Metabolite profiles of cowpea (Vigna unguiculata) seeds: unsoaked, soaked, and germinated under different temperature, light and water regimes

Cowpea seeds were analysed by GC-MS after trimethylsilyl derivatization. The reference samples are seeds that were not soaked or germinated, probably dry seed. The other samples are seeds soaked in water for 5 h at 30 °C, and seeds germinated for 24 h in a factorial design: 25 or 35 °C, darkness or 12 h light per day, and 80% or 140% water relative to seed dry weight, plus a mid-point condition of 30 °C, 6 h light and 110% water. Of the germinated seeds, only those whose radicle had just emerged were kept. All samples were ground whole into flour.

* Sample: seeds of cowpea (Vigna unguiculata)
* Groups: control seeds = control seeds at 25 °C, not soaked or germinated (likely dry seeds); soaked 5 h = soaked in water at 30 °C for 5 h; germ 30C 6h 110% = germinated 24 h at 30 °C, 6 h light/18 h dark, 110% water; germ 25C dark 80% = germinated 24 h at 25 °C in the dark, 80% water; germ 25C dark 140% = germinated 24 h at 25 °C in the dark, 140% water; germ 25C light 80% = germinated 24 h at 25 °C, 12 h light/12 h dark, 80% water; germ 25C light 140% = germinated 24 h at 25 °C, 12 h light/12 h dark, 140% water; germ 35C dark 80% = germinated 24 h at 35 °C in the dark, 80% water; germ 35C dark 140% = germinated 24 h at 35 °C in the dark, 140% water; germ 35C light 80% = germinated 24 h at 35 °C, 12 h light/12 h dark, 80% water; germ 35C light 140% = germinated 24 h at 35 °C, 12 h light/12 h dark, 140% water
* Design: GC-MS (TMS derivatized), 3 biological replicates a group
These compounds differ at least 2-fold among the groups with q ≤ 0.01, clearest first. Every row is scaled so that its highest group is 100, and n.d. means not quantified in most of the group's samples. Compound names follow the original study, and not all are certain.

compound	control seeds	soaked 5 h	germ 30C 6h 110%	germ 25C dark 80%	germ 25C dark 140%	germ 25C light 80%	germ 25C light 140%	germ 35C dark 80%	germ 35C dark 140%	germ 35C light 80%	germ 35C light 140%
Glucose 6-phosphate	<1	40	12	14	92	49	100	16	28	14	52
S-Adenosylmethionine	<1	12	51	16	100	19	60	35	90	48	84
2-Hydroxyglutaric acid	45	<1	75	58	94	58	97	77	100	70	87
2-Isopropylmalic acid	<1	<1	56	37	99	51	100	30	52	39	60
Deoxypentitol	<1	6	55	100	82	45	83	18	52	14	30
3-Hydroxy-3-methylglutaric acid	100	33	<1	<1	<1	<1	<1	<1	<1	<1	<1
Ketoleucine	<1	100	<1	<1	<1	<1	<1	<1	<1	<1	<1
GABA	<1	100	8	11	4	4	4	11	24	19	14
Aspartic acid	19	<1	88	91	97	94	100	71	63	52	76
Serine	2	3	97	11	58	18	61	96	92	94	100
Threonic acid lactone	1	1	62	20	84	50	100	48	59	60	84
Fructose 6-phosphate	1	45	20	19	100	42	90	28	34	19	55
Galactinol	68	100	5	81	22	87	19	10	7	4	5
Glutamic acid	25	7	90	35	86	46	77	82	100	75	80
Alanine	15	6	78	9	48	14	62	66	100	79	94
Glucose	3	12	44	5	29	6	22	50	100	33	57
Digalactosylglycerol	66	100	4	69	11	50	7	5	3	4	3
Threonine	6	10	100	25	79	32	81	99	99	93	99
Fructose	3	7	44	3	36	3	26	65	100	40	61
Isoleucine	6	8	68	13	44	14	50	79	100	79	96
Methionine	5	7	81	21	67	24	64	89	97	82	100
Threonic acid	14	8	69	27	96	57	100	56	56	69	73
Leucine	6	12	67	11	50	15	53	64	100	70	86
Valine	8	10	73	17	48	18	53	92	100	97	98
Proline	11	14	74	22	38	21	39	94	73	100	81
2-Oxoglutaric acid	11	100	7	23	44	30	43	8	14	7	16
Raffinose	59	100	5	82	18	47	12	15	11	8	4
beta-Alanine	10	12	80	28	44	27	48	90	79	100	93
Lysine	8	16	75	15	63	19	68	90	100	76	98
Galactosylglycerol	9	16	88	17	58	32	100	63	46	57	75
Gluconic acid	37	13	87	14	14	8	16	92	36	100	21
Glycine	46	63	59	18	54	16	60	66	86	100	80
Xylose	12	64	50	20	50	20	44	76	100	53	69
Sorbitol	39	24	74	12	18	9	14	100	13	95	19
Arachidic acid	16	18	66	22	93	25	98	84	100	99	100
Cysteine	11	45	23	56	100	37	75	25	45	37	30
Uric acid	98	53	38	86	82	44	31	75	12	100	8
Malonic acid	23	7	51	8	21	6	19	52	54	100	47
MG 18:2	11	22	63	25	100	31	47	83	85	56	39
MG 16:0	19	25	63	30	100	34	49	71	86	60	45
Epicatechin	100	73	13	44	14	21	15	15	11	15	11
Tyrosine	15	23	67	38	84	35	82	72	90	55	100
Glycerol	19	24	71	21	74	22	95	84	79	93	100
Pipecolic acid	18	19	80	49	62	35	59	83	100	99	96
Catechin	100	83	14	42	16	18	14	20	12	17	12
Xanthine	30	37	13	100	33	60	14	35	16	36	8
Shikimic acid	16	10	68	42	100	39	71	42	79	55	67
myo-Inositol	28	34	84	33	79	37	77	92	100	87	95
Threitol	36	28	100	20	32	17	28	75	86	63	45
Sucrose	19	24	70	46	82	66	69	100	72	82	71
4-Hydroxyproline	100	37	54	31	38	18	35	54	84	56	65
Ribose	21	58	88	55	77	67	73	74	100	74	74
Succinic acid	22	81	64	25	81	76	100	39	91	60	85
Phosphate	66	41	93	34	42	36	42	88	100	90	67
Phenylalanine	28	35	73	38	68	39	72	90	93	78	100
Asparagine	36	34	77	37	46	39	54	100	82	95	87
Arabinose	24	39	62	37	46	40	46	100	77	79	46
Erythritol	48	31	61	36	49	22	51	60	72	100	54
Mannose	28	23	71	18	48	32	38	41	100	41	62
MG 18:3	11	25	54	35	100	32	43	62	88	54	53
Salicyluric acid	100	79	11	22	11	13	4	22	12	18	13
Malic acid	33	43	72	45	84	46	89	69	100	80	81
Fumaric acid	24	64	51	31	52	45	55	52	75	100	57
4-O-Methyl-myo-inositol	56	52	85	49	82	44	93	88	96	90	100
Galactose	74	100	55	83	58	81	39	81	52	58	27
Homoserine	35	51	79	48	96	53	93	61	100	67	97
Tryptophan	39	57	68	61	52	41	56	75	97	82	100
Glycosylsalicylic acid	44	46	88	77	91	84	86	89	100	95	95
Stigmasterol	61	37	75	63	88	77	87	87	100	89	92
Tartaric acid	100	59	62	72	43	55	51	50	57	58	49
Rhamnose	40	27	98	43	69	41	56	100	94	84	84
Citramalic acid	65	44	81	54	95	57	100	74	91	83	95
Glycerol 3-phosphate	42	65	64	49	55	30	58	91	61	100	69
Allantoin	100	46	50	38	36	37	44	47	47	39	54
beta-Sitosterol	44	45	55	60	88	69	84	80	100	81	79
Campesterol	56	41	66	52	78	58	66	74	100	63	74
Adenosine	30	26	43	35	67	51	53	72	100	68	58
Spermidine	45	45	52	71	100	70	96	65	70	59	79

Raffinose, galactinol and digalactosylglycerol are highest in soaked seeds, are also high in unsoaked seeds, and fall in most germinated samples, which fits the breakdown of raffinose-family sugars as germination proceeds. They stay relatively high at 25 °C with 80% water, a condition that plausibly slows germination. Free amino acids such as serine, threonine, valine and leucine are low before germination and rise in germinated seeds, most strongly at 35 °C and in the 30 °C reference. GABA, 2-oxoglutaric acid and ketoleucine peak in soaked seeds, in line with the low oxygen of imbibition.